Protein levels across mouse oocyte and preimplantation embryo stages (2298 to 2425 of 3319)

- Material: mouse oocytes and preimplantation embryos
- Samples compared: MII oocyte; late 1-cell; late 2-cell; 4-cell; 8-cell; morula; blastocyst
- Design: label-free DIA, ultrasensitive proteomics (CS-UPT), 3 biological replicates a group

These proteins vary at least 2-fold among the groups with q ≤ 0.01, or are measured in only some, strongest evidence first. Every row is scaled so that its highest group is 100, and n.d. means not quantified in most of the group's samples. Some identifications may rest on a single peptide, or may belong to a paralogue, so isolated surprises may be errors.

| symbol | accession | name | MII oocyte | late 1-cell | late 2-cell | 4-cell | 8-cell | morula | blastocyst |
| --- | --- | --- | --- | --- | --- | --- | --- | --- | --- |
| Inpp5k | Q8C5L6 | Inositol polyphosphate 5-phosphatase K | 73 | 95 | 100 | 89 | 36 | 35 | 26 |
| Coa7 | Q921H9 | Cytochrome c oxidase assembly factor 7 | 42 | 36 | 54 | 51 | 65 | 62 | 100 |
| Klc2 | O88448 | Kinesin light chain 2 | 67 | 100 | 93 | 77 | 60 | 41 | 31 |
| Psen1 | P49769 | Presenilin-1 | 95 | 98 | 100 | 87 | 14 | 59 | 26 |
| Mpst | Q99J99 | 3-mercaptopyruvate sulfurtransferase | 82 | 88 | 100 | 99 | 85 | 82 | 46 |
| Mrps15 | Q9DC71 | Small ribosomal subunit protein uS15m | 23 | 18 | n.d. | n.d. | n.d. | 40 | 100 |
| Ccdc97 | Q9DBT3 | Coiled-coil domain-containing protein 97 | 75 | 100 | 77 | 61 | 35 | 45 | 58 |
| Tubal3 | Q3UX10 | Tubulin alpha chain-like 3 | 100 | 88 | 61 | 45 | 44 | 31 | 19 |
| Cdc6 | O89033 | Cell division control protein 6 homolog | n.d. | n.d. | 27 | n.d. | 51 | 62 | 100 |
| Hint3 | Q9CPS6 | Adenosine 5'-monophosphoramidase HINT3 | 88 | 100 | 73 | 59 | 48 | 45 | 29 |
| Rpp25 | Q91WE3 | Ribonuclease P protein subunit p25 | n.d. | n.d. | n.d. | n.d. | 25 | 27 | 100 |
| Myo10 | F8VQB6 | Unconventional myosin-X | 100 | 87 | 90 | 88 | 92 | 78 | 45 |
| Mrpl38 | Q8K2M0 | Large ribosomal subunit protein mL38 | 35 | 45 | 38 | 43 | 64 | 57 | 100 |
| Chmp4c | Q9D7F7 | Charged multivesicular body protein 4c | n.d. | n.d. | n.d. | n.d. | 26 | 57 | 100 |
| Arfgap1 | Q9EPJ9 | ADP-ribosylation factor GTPase-activating protein 1 | 37 | 43 | 36 | 37 | 42 | 43 | 100 |
| Usp2 | O88623 | Ubiquitin carboxyl-terminal hydrolase 2 | 72 | 93 | 100 | 79 | 88 | 97 | 38 |
| Pip4k2a | O70172 | Phosphatidylinositol 5-phosphate 4-kinase type-2 alpha | 86 | 96 | 100 | 90 | 81 | 77 | 44 |
| Ttll12 | Q3UDE2 | Tubulin--tyrosine ligase-like protein 12 | 85 | 85 | 96 | 100 | 95 | 95 | 49 |
| Tle4 | Q62441 | Transducin-like enhancer protein 4 | n.d. | n.d. | n.d. | n.d. | 33 | 43 | 100 |
| Snap47 | Q8R570 | Synaptosomal-associated protein 47 | 94 | 92 | 51 | 56 | 25 | n.d. | 100 |
| Myo6 | Q64331 | Unconventional myosin-VI | 89 | 85 | 100 | 97 | 98 | 88 | 47 |
| Rps12 | P63323 | Small ribosomal subunit protein eS12 | 49 | 43 | 34 | 30 | 47 | 75 | 100 |
| Tmx4 | Q8C0L0 | Thioredoxin-related transmembrane protein 4 | 30 | 19 | 24 | n.d. | n.d. | n.d. | 100 |
| Morc3 | F7BJB9 | MORC family CW-type zinc finger protein 3 | 48 | 48 | 39 | 48 | 49 | 76 | 100 |
| Rdh10 | Q8VCH7 | Retinol dehydrogenase 10 | 100 | 86 | 73 | 87 | 81 | 68 | 43 |
| Gtf3c5 | Q8R2T8 | General transcription factor 3C polypeptide 5 | n.d. | n.d. | 35 | 40 | 43 | 48 | 100 |
| Nsun5 | Q8K4F6 | 28S rRNA (cytosine-C(5))-methyltransferase | n.d. | n.d. | 19 | 22 | 52 | 64 | 100 |
| Arln | Q99M08 | Sarcoplasmic/endoplasmic reticulum calcium ATPase regulator ARLN | 68 | 100 | 69 | 77 | 38 | 58 | 17 |
| Gnb4 | P29387 | Guanine nucleotide-binding protein subunit beta-4 | 100 | 78 | 81 | 63 | 81 | 47 | 28 |
| Ncbp3 | Q8BZR9 | Nuclear cap-binding protein subunit 3 | 28 | n.d. | 37 | 42 | 100 | 94 | 83 |
| Tbcd | Q8BYA0 | Tubulin-specific chaperone D | 88 | 73 | 80 | 85 | 100 | 70 | 40 |
| Vta1 | Q9CR26 | Vacuolar protein sorting-associated protein VTA1 homolog | 84 | 91 | 97 | 100 | 85 | 91 | 44 |
| Stxbp6 | Q8R3T5 | Syntaxin-binding protein 6 | 100 | 91 | 90 | 69 | 56 | n.d. | 25 |
| Ptpn21 | Q62136 | Tyrosine-protein phosphatase non-receptor type 21 | 100 | 100 | 99 | 81 | 59 | 57 | 43 |
| Tinf2 | Q9QXG9 | TERF1-interacting nuclear factor 2 | 100 | 65 | 27 | 22 | 43 | 24 | 72 |
| Ifit1 | Q64282 | Antiviral innate immune response effector IFIT1 | 91 | 72 | 99 | 100 | 84 | 97 | 34 |
| Ovgp1 | Q62010 | Oviduct-specific glycoprotein | 100 | 65 | 70 | 75 | 56 | 59 | 40 |
| Vps4a | Q8VEJ9 | Vacuolar protein sorting-associated protein 4A | 88 | 94 | 97 | 100 | 94 | 93 | 48 |
| Ehmt1 | Q5DW34 | Histone-lysine N-methyltransferase EHMT1 | 28 | 21 | 20 | 43 | 24 | 48 | 100 |
| Tor1b | Q9ER41 | Torsin-1B | n.d. | n.d. | 26 | 49 | 100 | 60 | 80 |
| Pole4 | Q9CQ36 | DNA polymerase epsilon subunit 4 | 100 | 58 | 34 | 28 | 24 | n.d. | 17 |
| Gnpnat1 | Q9JK38 | Glucosamine 6-phosphate N-acetyltransferase | 38 | 47 | 49 | 52 | 71 | 100 | 71 |
| H2-K1 | P01902 | H-2 class I histocompatibility antigen, K-D alpha chain | 22 | n.d. | n.d. | n.d. | n.d. | 39 | 100 |
| Folr1 | P35846 | Folate receptor alpha | n.d. | 13 | 14 | 21 | 31 | 53 | 100 |
| Mvb12b | Q6KAU4 | Multivesicular body subunit 12B | 100 | 96 | 73 | 62 | 37 | 30 | 19 |
| Piwil2 | Q8CDG1 | Piwi-like protein 2 | 90 | 100 | 80 | 59 | 32 | 38 | 34 |
| Rpl36a | P83882 | Large ribosomal subunit protein eL42 | 43 | 48 | 37 | 44 | 69 | 92 | 100 |
| Wrn | O09053 | Bifunctional 3'-5' exonuclease/ATP-dependent helicase WRN | 64 | 100 | 20 | 24 | n.d. | 13 | n.d. |
| Rai14 | Q9EP71 | Ankycorbin | 24 | 43 | 56 | 50 | 50 | 34 | 100 |
| Hexb | P20060 | Beta-hexosaminidase subunit beta | n.d. | n.d. | 23 | 48 | 74 | 100 | 71 |
| Rragc | Q99K70 | Ras-related GTP-binding protein C | 94 | 87 | 97 | 100 | 81 | 69 | 45 |
| Aarsd1 | Q3THG9 | Alanyl-tRNA editing protein Aarsd1 | 40 | 43 | 44 | 48 | 55 | 92 | 100 |
| Rbm38 | Q62176 | RNA-binding protein 38 | 100 | 44 | 39 | 24 | n.d. | 27 | 27 |
| Dclk1 | Q9JLM8 | Serine/threonine-protein kinase DCLK1 | 67 | 77 | 100 | 92 | 54 | 41 | 20 |
| Spg21 | Q9CQC8 | Maspardin | 23 | 47 | 66 | 51 | 69 | 76 | 100 |
| Pex11b | Q9Z210 | Peroxisomal membrane protein 11B | 90 | 87 | 95 | 97 | 100 | 93 | 43 |
| Ndc1 | Q8VCB1 | Nucleoporin NDC1 | 72 | 100 | 85 | 69 | 55 | 42 | 51 |
| Tnrc6b | Q8BKI2 | Trinucleotide repeat-containing gene 6B protein | 62 | 64 | 100 | 67 | 39 | 27 | 47 |
| Rab11fip4 | Q8BQP8 | Rab11 family-interacting protein 4 | n.d. | 23 | n.d. | n.d. | n.d. | n.d. | 100 |
| Galm | Q8K157 | Galactose mutarotase | 88 | 63 | 84 | 100 | 92 | 89 | 38 |
| Gtf2a1l | Q8R4I4 | TFIIA-alpha and beta-like factor | 100 | 67 | 47 | 67 | 14 | 19 | n.d. |
| Gdi1 | P50396 | Rab GDP dissociation inhibitor alpha | 83 | 100 | 99 | 86 | 82 | 73 | 39 |
| Ncald | Q91X97 | Neurocalcin-delta | 95 | 83 | 100 | 88 | 70 | 54 | 35 |
| Apc | Q61315 | Adenomatous polyposis coli protein | 100 | 45 | 24 | n.d. | n.d. | n.d. | 67 |
| Ahctf1 | Q8CJF7 | Protein ELYS | 53 | 58 | 44 | 52 | 58 | 60 | 100 |
| Zc2hc1a | Q8BJH1 | Zinc finger C2HC domain-containing protein 1A | 73 | 100 | 74 | 94 | 47 | 41 | 23 |
| Osbpl8 | B9EJ86 | Oxysterol-binding protein-related protein 8 | 100 | 93 | 87 | 83 | 65 | 45 | 54 |
| Akap13 | E9Q394 | A-kinase anchor protein 13 | 68 | 100 | 74 | 57 | 47 | 24 | 35 |
| Czib | Q8BHG2 | CXXC motif containing zinc binding protein | 86 | 87 | 100 | 98 | 95 | 86 | 43 |
| Parp4 | E9PYK3 | Protein mono-ADP-ribosyltransferase PARP4 | 96 | 92 | 87 | 89 | 100 | 80 | 46 |
| Lsm3 | P62311 | U6 snRNA-associated Sm-like protein LSm3 | 52 | 82 | 72 | 100 | 74 | 87 | 30 |
| Rreb1 | Q3UH06 | Ras-responsive element-binding protein 1 | n.d. | n.d. | 24 | 19 | 66 | 61 | 100 |
| Cdca8 | Q8BHX3 | Borealin | 42 | 45 | 40 | 50 | 57 | 64 | 100 |
| Glrx5 | Q80Y14 | Glutaredoxin-related protein 5, mitochondrial | 100 | 59 | 74 | 70 | 43 | 53 | 28 |
| Atp2a2 | O55143 | Sarcoplasmic/endoplasmic reticulum calcium ATPase 2 | 87 | 86 | 100 | 90 | 61 | 45 | 48 |
| Icmt | Q9EQK7 | Protein-S-isoprenylcysteine O-methyltransferase | 100 | 95 | 84 | 62 | 43 | 36 | 26 |
| Ssu72 | Q9CY97 | RNA polymerase II subunit A C-terminal domain phosphatase SSU72 | 85 | 67 | 57 | 44 | 47 | 66 | 100 |
| Lgalsl2 | Q7TPX9 | Galectin-like protein 2 | 100 | 35 | 14 | 41 | 24 | n.d. | n.d. |
| Cul3 | Q9JLV5 | Cullin-3 | 52 | 46 | 74 | 85 | 100 | 94 | 79 |
| Anapc7 | Q9WVM3 | Anaphase-promoting complex subunit 7 | 38 | 37 | 40 | 49 | 50 | 70 | 100 |
| Ppp3cb | P48453 | Serine/threonine-protein phosphatase 2B catalytic subunit beta isoform | 42 | 100 | 88 | 88 | n.d. | n.d. | 28 |
| Ash2l | Q91X20 | Set1/Ash2 histone methyltransferase complex subunit ASH2 | 36 | 37 | 32 | 24 | 28 | 28 | 100 |
| Cebpz | P53569 | CCAAT/enhancer-binding protein zeta | n.d. | n.d. | 18 | 15 | 53 | 29 | 100 |
| Lyplal1 | Q3UFF7 | Lysophospholipase-like protein 1 | 95 | 67 | 83 | 96 | 100 | 76 | 47 |
| Bcl2l13 | P59017 | Bcl-2-like protein 13 | 44 | 40 | 55 | 69 | 78 | 100 | 83 |
| Aebp2 | Q9Z248 | Zinc finger protein AEBP2 | n.d. | n.d. | n.d. | n.d. | 35 | 57 | 100 |
| Chlsn | Q9CXL3 | Cholesin | 36 | 59 | 41 | 26 | 49 | 45 | 100 |
| Gle1 | Q8R322 | mRNA export factor GLE1 | 60 | 100 | 63 | 36 | 42 | 30 | 67 |
| Xrcc6 | P23475 | X-ray repair cross-complementing protein 6 | 100 | 94 | 67 | 59 | 58 | 45 | 63 |
| Cep41 | Q99NF3 | Centrosomal protein of 41 kDa | 32 | 39 | 42 | 22 | 39 | 24 | 100 |
| Slirp | Q9D8T7 | SRA stem-loop-interacting RNA-binding protein, mitochondrial | 36 | 51 | 40 | 46 | 40 | 45 | 100 |
| Casp8 | O89110 | Caspase-8 | 90 | 84 | 100 | 90 | 77 | 56 | 27 |
| Cd81 | P35762 | CD81 antigen | 100 | 62 | 98 | 99 | 19 | 38 | 29 |
| Asph | Q8BSY0 | Aspartyl/asparaginyl beta-hydroxylase | 93 | 100 | 88 | 80 | 67 | 41 | 45 |
| Ormdl3 | Q9CPZ6 | ORM1-like protein 3 | n.d. | n.d. | n.d. | n.d. | 36 | 22 | 100 |
| Hint1 | P70349 | Adenosine 5'-monophosphoramidase HINT1 | 81 | 87 | 100 | 88 | 80 | 82 | 39 |
| Prpf38a | Q4FK66 | Pre-mRNA-splicing factor 38A | 33 | 27 | 43 | 34 | 50 | 45 | 100 |
| Fam13c | Q9DBR2 | Protein FAM13C | 71 | 100 | 100 | 76 | 44 | 73 | 18 |
| Thoc6 | Q5U4D9 | THO complex subunit 6 homolog | n.d. | n.d. | n.d. | n.d. | 25 | 53 | 100 |
| Decr2 | Q9WV68 | Peroxisomal 2,4-dienoyl-CoA reductase [(3E)-enoyl-CoA-producing] | n.d. | n.d. | n.d. | 25 | 61 | 81 | 100 |
| Bcl2l1 | Q64373 | Bcl-2-like protein 1 | 81 | 93 | 100 | 97 | 46 | 55 | 43 |
| Nt5c | Q9JM14 | 5'(3')-deoxyribonucleotidase, cytosolic type | n.d. | n.d. | n.d. | 16 | 30 | 58 | 100 |
| Myo5a | Q99104 | Unconventional myosin-Va | 100 | 98 | 94 | 92 | 95 | 80 | 42 |
| Vrk2 | Q8BN21 | Serine/threonine-protein kinase VRK2 | n.d. | n.d. | n.d. | n.d. | n.d. | 26 | 100 |
| Mrpl50 | Q8VDT9 | Large ribosomal subunit protein mL50 | 52 | 37 | 42 | 35 | 44 | 60 | 100 |
| Tenm1 | Q9WTS4 | Teneurin-1 | 31 | 26 | 39 | 46 | 50 | 100 | n.d. |
| Rad21 | Q61550 | Double-strand-break repair protein rad21 homolog | 18 | 37 | 35 | 37 | 34 | 68 | 100 |
| Stx12 | Q9ER00 | Syntaxin-12 | 73 | 80 | 100 | 93 | 69 | 89 | 46 |
| Ppig | A2AR02 | Peptidyl-prolyl cis-trans isomerase G | n.d. | n.d. | n.d. | n.d. | 29 | 31 | 100 |
| Dhx8 | A2A4P0 | ATP-dependent RNA helicase DHX8 | 36 | 35 | 60 | 63 | 36 | 61 | 100 |
| Bud13 | Q8R149 | BUD13 homolog | n.d. | n.d. | n.d. | n.d. | 29 | 37 | 100 |
| Ranbp9 | P69566 | Ran-binding protein 9 | 85 | 100 | 82 | 58 | 45 | 47 | 56 |
| Nck1 | Q99M51 | SH2/SH3 adapter protein Nck1 | 100 | 97 | 95 | 88 | 82 | 68 | 48 |
| Med20 | Q9R0X0 | Mediator of RNA polymerase II transcription subunit 20 | 100 | 90 | 41 | 37 | 49 | 59 | 80 |
| Taok1 | Q5F2E8 | Serine/threonine-protein kinase TAO1 | 42 | 47 | 53 | 58 | 85 | 93 | 100 |
| Nhsl3 | A2A7S8 | NHS-like protein 3 | n.d. | n.d. | n.d. | n.d. | 21 | 24 | 100 |
| Grsf1 | Q8C5Q4 | G-rich sequence factor 1 | 47 | 41 | 40 | 51 | 70 | 84 | 100 |
| Anxa2 | P07356 | Annexin A2 | 19 | 17 | 19 | 47 | 20 | 18 | 100 |
| Actbl2 | Q8BFZ3 | Beta-actin-like protein 2 | 24 | 52 | 41 | 47 | 36 | 100 | 19 |
| Sdf4 | Q61112 | 45 kDa calcium-binding protein | 30 | 29 | 29 | 43 | 42 | 68 | 100 |
| Sclt1 | G5E861 | Sodium channel and clathrin linker 1 | 100 | 83 | 30 | 22 | 22 | n.d. | n.d. |
| Nucks1 | Q80XU3 | Nuclear ubiquitous casein and cyclin-dependent kinase substrate 1 | 37 | 36 | 31 | 59 | 75 | 79 | 100 |
| Xpo5 | Q924C1 | Exportin-5 | 47 | 47 | 44 | 41 | 56 | 61 | 100 |
| Pum2 | Q80U58 | Pumilio homolog 2 | 21 | n.d. | 33 | 23 | 51 | 66 | 100 |
| Bmi1 | P25916 | Polycomb complex protein BMI-1 | 100 | 84 | 72 | 41 | 25 | 20 | 36 |
| Itsn1 | Q9Z0R4 | Intersectin-1 | 42 | 42 | 50 | 59 | 91 | 100 | 66 |
| Pcgf1 | Q8R023 | Polycomb group RING finger protein 1 | 100 | n.d. | 20 | 56 | 81 | 56 | n.d. |
| Tbcb | Q9D1E6 | Tubulin-folding cofactor B | 91 | 100 | 62 | 65 | 48 | 47 | 48 |